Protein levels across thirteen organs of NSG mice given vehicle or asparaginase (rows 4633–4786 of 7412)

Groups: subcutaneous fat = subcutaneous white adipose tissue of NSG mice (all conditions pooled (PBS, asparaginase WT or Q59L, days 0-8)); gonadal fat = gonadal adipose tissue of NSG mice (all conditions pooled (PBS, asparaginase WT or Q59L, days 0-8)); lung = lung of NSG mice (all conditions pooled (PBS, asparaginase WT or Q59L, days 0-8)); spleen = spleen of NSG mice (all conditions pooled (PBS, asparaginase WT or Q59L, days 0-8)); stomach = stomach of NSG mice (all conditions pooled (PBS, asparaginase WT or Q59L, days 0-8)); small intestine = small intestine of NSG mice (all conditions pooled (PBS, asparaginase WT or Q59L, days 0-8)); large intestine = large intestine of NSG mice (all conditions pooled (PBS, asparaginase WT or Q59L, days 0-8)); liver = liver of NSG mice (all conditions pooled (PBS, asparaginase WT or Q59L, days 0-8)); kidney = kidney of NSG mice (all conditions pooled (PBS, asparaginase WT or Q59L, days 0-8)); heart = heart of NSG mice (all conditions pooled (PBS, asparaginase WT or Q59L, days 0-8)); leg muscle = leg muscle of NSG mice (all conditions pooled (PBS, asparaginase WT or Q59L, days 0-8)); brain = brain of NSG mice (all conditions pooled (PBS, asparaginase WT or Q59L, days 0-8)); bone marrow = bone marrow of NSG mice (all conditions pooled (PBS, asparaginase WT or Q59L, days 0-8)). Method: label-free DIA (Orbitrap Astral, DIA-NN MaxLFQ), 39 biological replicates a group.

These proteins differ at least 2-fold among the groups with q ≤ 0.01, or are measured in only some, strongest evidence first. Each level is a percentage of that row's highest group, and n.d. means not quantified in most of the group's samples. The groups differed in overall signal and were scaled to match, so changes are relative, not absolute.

Gene,Protein,subcutaneous fat,gonadal fat,lung,spleen,stomach,small intestine,large intestine,liver,kidney,heart,leg muscle,brain,bone marrow
Araf,Serine/threonine-protein kinase A-Raf,54,65,51,63,68,59,53,68,57,30,36,100,65
Thoc5,THO complex subunit 5 homolog,46,41,64,76,64,100,72,45,46,30,n.d.,39,86
Ythdf3,YTH domain-containing family protein 3,38,44,48,48,56,100,70,77,74,35,30,43,65
Stk3,Serine/threonine-protein kinase 3,79,81,80,100,64,80,71,44,65,47,47,30,80
Irgm1,Immunity-related GTPase family M protein 1,49,40,34,75,39,36,100,76,61,40,34,30,44
Cptp,Ceramide-1-phosphate transfer protein,n.d.,n.d.,42,n.d.,26,n.d.,n.d.,n.d.,n.d.,n.d.,n.d.,100,n.d.
Ranbp6,Ran-binding protein 6,n.d.,n.d.,28,30,n.d.,n.d.,n.d.,n.d.,n.d.,n.d.,n.d.,100,n.d.
Hnrnph3,Heterogeneous nuclear ribonucleoprotein H3,60,52,72,50,54,67,65,32,72,78,54,100,30
Fam50a,Protein FAM50A,42,38,35,80,44,38,53,54,61,36,n.d.,30,100
Rexo2,"Oligoribonuclease, mitochondrial",92,97,54,100,86,30,78,68,56,64,78,46,83
Fam76b,Protein FAM76B,40,32,50,86,30,92,44,34,n.d.,n.d.,n.d.,n.d.,100
Irf2bp2,Interferon regulatory factor 2-binding protein 2,53,52,50,71,59,85,100,53,35,66,62,30,91
Entpd5,Ectonucleoside triphosphate diphosphohydrolase 5,42,42,n.d.,n.d.,38,43,51,100,53,n.d.,n.d.,n.d.,30
Eif2d,Eukaryotic translation initiation factor 2D,37,36,45,58,54,100,52,63,44,n.d.,n.d.,30,76
Atp7a,Copper-transporting ATPase 1,53,48,91,66,100,91,89,n.d.,61,n.d.,n.d.,30,50
Ubfd1,Ubiquitin domain-containing protein UBFD1,53,57,30,56,45,62,53,70,63,62,71,100,64
Tfg,TFG protein,38,44,55,31,50,30,48,100,89,60,54,62,38
Snx2,Sorting nexin-2,100,76,71,60,57,31,47,65,83,30,31,43,54
Cutc,Copper homeostasis protein cutC homolog,78,68,30,73,40,50,52,64,65,97,100,43,53
Tbl1x,F-box-like/WD repeat-containing protein TBL1X,94,100,63,60,71,59,98,32,56,30,n.d.,45,57
Tsc1,Hamartin,31,31,33,39,42,37,30,50,49,n.d.,55,100,41
Rrp1,Ribosomal RNA processing protein 1 homolog A,30,39,37,73,60,n.d.,65,100,56,n.d.,n.d.,48,60
Rbbp9,Serine hydrolase RBBP9,78,83,71,72,100,30,80,35,87,71,61,84,39
Stk17b,Serine/threonine-protein kinase 17B,n.d.,n.d.,41,71,30,80,35,n.d.,n.d.,n.d.,n.d.,n.d.,100
Wdr77,Methylosome protein WDR77,69,82,30,51,42,100,64,33,64,62,57,70,69
Abcd1,ATP-binding cassette sub-family D member 1,69,52,100,84,40,98,47,57,47,58,n.d.,30,94
Xrcc5,X-ray repair cross-complementing protein 5,36,51,36,92,84,58,100,79,69,30,41,32,74
Gpc4,Glypican-4,73,100,61,36,79,69,64,56,88,47,n.d.,68,29
Ptrhd1,Putative peptidyl-tRNA hydrolase PTRHD1,54,36,30,96,55,n.d.,n.d.,n.d.,31,62,100,57,84
Rpusd2,Pseudouridylate synthase RPUSD2,n.d.,n.d.,30,37,31,100,45,42,n.d.,n.d.,n.d.,35,46
Adat3,Probable inactive tRNA-specific adenosine deaminase-like protein 3,n.d.,41,29,61,70,100,57,63,n.d.,n.d.,n.d.,n.d.,73
Fndc3a,Fibronectin type-III domain-containing protein 3A,56,42,69,74,86,58,61,100,42,n.d.,n.d.,30,55
Dsc2,Desmocollin-2,44,n.d.,n.d.,n.d.,69,77,100,30,n.d.,48,n.d.,n.d.,n.d.
Eif4h,Eukaryotic translation initiation factor 4H,53,50,58,30,52,100,58,94,70,77,71,61,42
Nelfb,Negative elongation factor B,37,49,69,69,53,43,70,35,30,n.d.,n.d.,32,100
Cst6,Cystatin E/M,54,23,18,n.d.,100,n.d.,n.d.,15,56,n.d.,n.d.,n.d.,n.d.
Dennd1a,DENN domain-containing protein 1A,46,37,56,54,32,40,30,60,100,n.d.,n.d.,62,47
Mcrip2,MAPK regulated corepressor interacting protein 2,34,30,n.d.,n.d.,43,n.d.,45,40,100,93,40,n.d.,n.d.
Reps2,RalBP1-associated Eps domain-containing protein 2,39,31,68,37,34,49,30,46,70,n.d.,n.d.,100,n.d.
Psmb7,Proteasome subunit beta type-7,60,77,56,30,80,40,69,77,73,85,100,60,36
Dnajc8,DnaJ homolog subfamily C member 8,44,42,74,78,43,100,67,59,63,30,n.d.,41,81
Ocrl,Inositol polyphosphate 5-phosphatase OCRL,44,31,44,43,44,52,35,n.d.,36,n.d.,38,100,37
Ca13,Carbonic anhydrase 13,82,77,n.d.,n.d.,100,27,60,n.d.,n.d.,n.d.,n.d.,n.d.,n.d.
Strn3,Striatin-3,43,48,54,37,44,45,52,37,57,100,97,78,31
Mbnl2,Muscleblind-like protein 2,32,53,n.d.,100,43,38,57,31,38,63,n.d.,39,77
Prps2,Ribose-phosphate pyrophosphokinase 2,67,71,67,53,56,52,47,47,65,31,100,71,52
Mrps7,Small ribosomal subunit protein uS7m,43,57,31,45,85,n.d.,83,71,79,100,50,59,56
Scamp3,Secretory carrier-associated membrane protein 3,50,52,64,63,47,n.d.,31,38,40,33,n.d.,100,57
Rad23b,UV excision repair protein RAD23 homolog B,58,55,35,31,42,40,48,100,85,73,95,53,34
Trir,Telomerase RNA component interacting RNase,31,38,50,49,31,91,84,90,100,33,n.d.,51,64
Rftn2,Raftlin-2,n.d.,n.d.,29,n.d.,27,n.d.,24,n.d.,n.d.,n.d.,n.d.,100,n.d.
Slc30a1,Proton-coupled zinc antiporter SLC30A1,44,36,77,50,38,66,47,74,66,n.d.,n.d.,100,31
Slc5a8,Sodium-coupled monocarboxylate transporter 1,n.d.,n.d.,n.d.,n.d.,n.d.,n.d.,17,n.d.,100,n.d.,n.d.,n.d.,n.d.
Bckdk,Branched-chain alpha-ketoacid dehydrogenase kinase,57,52,37,33,71,31,39,31,100,80,70,44,40
Lmf1,Lipase maturation factor 1,68,100,78,35,59,n.d.,58,82,37,31,33,46,38
Nfic,Nuclear factor 1 C-type,63,53,99,31,78,53,53,100,57,n.d.,64,34,n.d.
Hook1,Protein Hook homolog 1,n.d.,n.d.,31,n.d.,70,100,87,51,82,41,n.d.,39,n.d.
Slc12a4,Solute carrier family 12 member 4,50,47,100,54,31,n.d.,31,32,35,42,n.d.,43,39
Drap1,Dr1-associated corepressor,67,46,52,99,49,77,72,31,52,51,54,63,100
Cbx5,Chromobox protein homolog 5,57,57,60,45,52,100,99,41,64,31,n.d.,78,56
Nusap1,Nucleolar and spindle-associated protein 1,n.d.,n.d.,n.d.,100,n.d.,n.d.,13,n.d.,n.d.,n.d.,n.d.,n.d.,49
Prpf38b,Pre-mRNA-splicing factor 38B,31,34,62,67,44,100,62,n.d.,n.d.,n.d.,n.d.,40,70
Ppil2,RING-type E3 ubiquitin-protein ligase PPIL2,38,34,31,54,39,100,33,41,34,n.d.,n.d.,36,61
Psph,Phosphoserine phosphatase,50,71,54,73,38,86,31,45,42,35,49,97,100
Ireb2,Iron-responsive element-binding protein 2,n.d.,n.d.,n.d.,43,44,95,57,31,100,n.d.,n.d.,47,40
Tmtc3,Protein O-mannosyl-transferase TMTC3,55,48,87,64,100,37,73,31,31,n.d.,n.d.,32,45
Cdc42ep4,Cdc42 effector protein 4,64,56,80,35,31,52,34,70,31,32,35,100,n.d.
Cacna1e,Voltage-dependent R-type calcium channel subunit alpha-1E,n.d.,n.d.,n.d.,n.d.,n.d.,n.d.,11,n.d.,n.d.,n.d.,n.d.,100,n.d.
Aqr,RNA helicase aquarius,39,31,56,84,51,71,45,36,32,n.d.,n.d.,35,100
Antkmt,Adenine nucleotide translocase lysine N-methyltransferase,99,91,48,31,70,n.d.,55,41,84,100,71,71,54
Gipc2,PDZ domain-containing protein GIPC2,n.d.,n.d.,31,n.d.,32,56,50,n.d.,100,n.d.,n.d.,n.d.,n.d.
Islr,Immunoglobulin superfamily containing leucine-rich repeat protein,100,77,37,68,95,n.d.,93,n.d.,n.d.,n.d.,67,31,79
Yod1,Ubiquitin thioesterase OTU1,35,33,47,100,50,n.d.,n.d.,31,n.d.,n.d.,n.d.,40,95
Commd3,COMM domain-containing protein 3,75,81,40,31,46,32,40,74,67,51,100,45,34
Bles03,UPF0696 protein C11orf68 homolog,59,58,59,51,53,n.d.,56,31,36,45,46,100,53
Eif4g1,Eukaryotic translation initiation factor 4 gamma 1,58,61,69,92,74,78,55,80,52,31,58,55,100
Stk39,STE20/SPS1-related proline-alanine-rich protein kinase,41,43,31,53,59,n.d.,64,n.d.,45,n.d.,n.d.,100,n.d.
Fbxo40,F-box only protein 40,n.d.,n.d.,n.d.,n.d.,n.d.,n.d.,n.d.,n.d.,29,72,100,n.d.,n.d.
Trmt61a,tRNA (adenine(58)-N(1))-methyltransferase catalytic subunit TRMT61A,63,62,50,97,67,92,100,53,54,31,n.d.,74,93
Dtx3l,E3 ubiquitin-protein ligase DTX3L,70,68,58,53,31,59,69,100,n.d.,n.d.,n.d.,n.d.,55
Polr2b,DNA-directed RNA polymerase II subunit RPB2,55,54,78,86,67,78,73,49,54,31,48,50,100
Bcl2,Apoptosis regulator Bcl-2,100,78,49,38,37,n.d.,56,n.d.,n.d.,n.d.,n.d.,34,31
Snap29,Synaptosomal-associated protein 29,66,61,33,32,49,73,43,82,100,60,50,69,31
Celsr3,Cadherin EGF LAG seven-pass G-type receptor 3,74,75,35,81,31,n.d.,50,n.d.,71,39,n.d.,n.d.,100
Serbp1,SERPINE1 mRNA-binding protein 1,33,34,31,47,41,100,46,73,42,53,63,31,49
Fbl,rRNA 2'-O-methyltransferase fibrillarin,57,56,72,43,82,93,100,97,52,33,31,39,32
Rtf2,Replication termination factor 2,32,37,50,55,43,100,49,61,38,n.d.,n.d.,31,64
Ccdc86,Coiled-coil domain-containing protein 86,41,48,35,90,44,71,47,100,64,n.d.,n.d.,30,62
Prkag1,5'-AMP-activated protein kinase subunit gamma-1,41,49,77,100,65,31,86,52,49,65,73,53,100
Trpv2,Transient receptor potential cation channel subfamily V member 2,35,50,58,76,43,n.d.,31,n.d.,n.d.,n.d.,n.d.,100,70
Fam107b,Protein FAM107B,n.d.,31,33,32,40,52,68,51,100,n.d.,n.d.,n.d.,63
Fmr1,Fragile X messenger ribonucleoprotein 1,91,100,75,64,59,58,60,31,54,42,53,85,76
Rab34,Ras-related protein Rab-34,92,100,59,47,43,n.d.,33,n.d.,60,n.d.,n.d.,31,n.d.
Rps19,Small ribosomal subunit protein eS19,41,35,31,86,66,68,65,58,46,44,33,33,100
Srrm1,Serine/arginine repetitive matrix protein 1,36,38,35,62,36,100,44,48,49,54,43,31,56
Tdp1,Tyrosyl-DNA phosphodiesterase 1,n.d.,n.d.,n.d.,73,31,n.d.,35,n.d.,n.d.,n.d.,n.d.,31,100
Ruvbl1,RuvB-like 1,48,53,50,82,42,41,59,52,40,31,45,52,100
Fas,Tumor necrosis factor receptor superfamily member 6,55,74,100,n.d.,39,n.d.,31,n.d.,36,n.d.,n.d.,n.d.,n.d.
Cul5,Cullin-5,50,54,64,60,50,66,41,31,42,52,100,98,56
Slc22a23,Solute carrier family 22 member 23,n.d.,n.d.,24,n.d.,24,n.d.,30,n.d.,24,n.d.,n.d.,100,n.d.
Sh2b1,SH2B adapter protein 1,41,39,33,31,32,47,47,66,71,44,69,100,37
Rbm25,RNA-binding protein 25,47,49,46,71,48,100,72,84,66,40,31,39,65
Sae1,SUMO-activating enzyme subunit 1,69,70,77,99,65,71,92,32,62,31,31,71,100
Pigu,GPI-anchor transamidase component PIGU,56,65,56,50,80,79,60,31,34,n.d.,100,66,51
Kif5b,Kinesin-1 heavy chain,45,48,100,59,82,71,75,31,56,46,43,63,47
U2af2,Splicing factor U2AF 65 kDa subunit,52,56,63,72,61,74,100,65,66,35,31,71,83
Asah1,Acid ceramidase,80,100,77,75,49,53,48,39,60,36,31,72,53
Gpatch11,G patch domain-containing protein 11,45,43,47,31,40,100,47,57,68,43,n.d.,46,31
Pds5b,Sister chromatid cohesion protein PDS5 homolog B,41,35,100,65,50,43,48,37,37,54,31,41,78
Fyco1,FYVE and coiled-coil domain-containing protein 1,75,72,100,64,84,61,52,68,60,72,89,31,46
Tsn,Translin,67,80,78,92,59,93,67,45,44,31,35,98,100
Sf3b5,Splicing factor 3B subunit 5,48,42,n.d.,31,62,n.d.,100,75,46,52,n.d.,47,39
Med27,Mediator of RNA polymerase II transcription subunit 27,n.d.,n.d.,50,100,30,n.d.,45,n.d.,n.d.,n.d.,n.d.,37,97
Nubp2,Cytosolic Fe-S cluster assembly factor NUBP2,52,52,42,92,52,100,42,88,63,31,52,45,96
Gtpbp4,GTP-binding protein 4,43,45,67,98,70,100,63,75,55,37,65,31,73
Znf326,DBIRD complex subunit ZNF326,76,71,50,40,49,64,89,100,85,66,65,78,31
Bsdc1,BSD domain-containing protein 1,58,60,33,40,35,31,62,100,78,67,67,43,45
Scarb1,Scavenger receptor class B member 1,100,84,63,56,32,n.d.,n.d.,93,n.d.,n.d.,n.d.,n.d.,31
Ppt2,Lysosomal thioesterase PPT2,61,70,32,96,38,69,55,69,100,72,n.d.,31,69
Fam83h,Protein FAM83H,n.d.,n.d.,30,n.d.,70,100,80,83,44,n.d.,n.d.,n.d.,n.d.
Pafah1b1,Platelet-activating factor acetylhydrolase IB subunit beta,54,53,49,33,36,53,43,31,55,78,77,100,36
Son,Protein SON,47,44,51,56,48,96,71,100,79,31,36,44,55
Pcyt1a,Choline-phosphate cytidylyltransferase A,59,47,80,92,78,66,72,63,75,80,56,31,100
Mtmr14,"Phosphatidylinositol-3,5-bisphosphate 3-phosphatase MTMR14",n.d.,31,36,100,32,n.d.,33,n.d.,n.d.,n.d.,n.d.,41,90
Serpina7,Thyroxine-binding globulin,100,62,57,33,24,n.d.,13,43,38,39,58,n.d.,36
Rela,Transcription factor p65,78,71,100,97,66,50,66,65,42,53,59,31,82
Mtfr1,Mitochondrial fission regulator 1,n.d.,39,84,n.d.,31,n.d.,46,100,87,n.d.,n.d.,n.d.,n.d.
Ciapin1,Anamorsin,31,41,35,53,34,69,49,80,100,98,32,70,62
Ap3b1,AP-3 complex subunit beta-1,69,68,100,76,83,73,71,60,76,31,37,33,73
Hnrnpk,Heterogeneous nuclear ribonucleoprotein K,56,56,60,75,53,100,73,73,70,37,31,60,58
Dapk3,Death-associated protein kinase 3,31,36,77,63,100,56,95,n.d.,32,n.d.,n.d.,57,41
Tmem70,"Transmembrane protein 70, mitochondrial",n.d.,34,n.d.,n.d.,n.d.,n.d.,n.d.,n.d.,n.d.,100,n.d.,27,n.d.
Bnip3l,BCL2/adenovirus E1B 19 kDa protein-interacting protein 3-like,76,84,72,70,46,39,32,31,42,34,n.d.,100,64
Hcfc1,Host cell factor 1,49,46,57,100,44,88,52,39,53,31,31,45,93
Luc7l3,Luc7-like protein 3,48,42,69,88,83,85,88,100,53,31,n.d.,48,96
Smu1,WD40 repeat-containing protein SMU1,52,47,60,65,55,100,74,31,46,32,32,51,78
Creb1,Cyclic AMP-responsive element-binding protein 1,41,40,64,70,35,n.d.,48,100,49,53,n.d.,31,82
Arfgef3,Brefeldin A-inhibited guanine nucleotide-exchange protein 3,n.d.,n.d.,31,n.d.,46,n.d.,41,n.d.,n.d.,n.d.,n.d.,100,n.d.
Rab8b,Ras-related protein Rab-8B,74,74,93,97,48,55,31,n.d.,n.d.,n.d.,n.d.,62,100
Tardbp,TAR DNA-binding protein 43,52,57,97,74,74,40,100,47,55,34,31,79,98
Dcps,m7GpppX diphosphatase,61,54,83,99,57,59,80,69,64,59,31,65,100
Mcc,Mutated in colorectal cancers,54,66,97,31,35,n.d.,34,100,57,66,n.d.,54,n.d.
Pik3r1,Phosphatidylinositol 3-kinase regulatory subunit alpha,62,79,60,100,41,35,31,40,55,40,n.d.,46,85
Atp8b1,Phospholipid-transporting ATPase IC,n.d.,n.d.,24,n.d.,68,100,75,n.d.,n.d.,n.d.,n.d.,n.d.,n.d.
Thrap3,Thyroid hormone receptor-associated protein 3,39,40,48,42,40,100,64,68,76,32,31,45,47
Lipt1,"Lipoyl amidotransferase LIPT1, mitochondrial",74,68,n.d.,n.d.,41,43,42,81,57,100,n.d.,31,n.d.
Ric8a,Chaperone Ric-8A,48,51,76,76,61,68,48,42,35,31,n.d.,100,87
Rrp15,RRP15-like protein,n.d.,n.d.,28,n.d.,45,85,33,100,40,n.d.,n.d.,n.d.,n.d.
Folh1,Glutamate carboxypeptidase 2,40,40,31,40,86,n.d.,84,78,93,n.d.,n.d.,100,n.d.
Pstpip1,Proline-serine-threonine phosphatase-interacting protein 1,n.d.,n.d.,32,31,n.d.,n.d.,n.d.,n.d.,n.d.,n.d.,n.d.,n.d.,100
Proc,Vitamin K-dependent protein C,64,73,n.d.,100,31,n.d.,n.d.,51,n.d.,52,47,n.d.,65
Stag1,Cohesin subunit SA-1,53,48,100,83,58,70,60,31,47,n.d.,n.d.,42,83
Gemin5,Gem-associated protein 5,31,35,43,95,49,60,47,47,61,n.d.,n.d.,50,100
Rack1,Small ribosomal subunit protein RACK1,66,64,43,83,91,97,78,69,61,63,43,31,100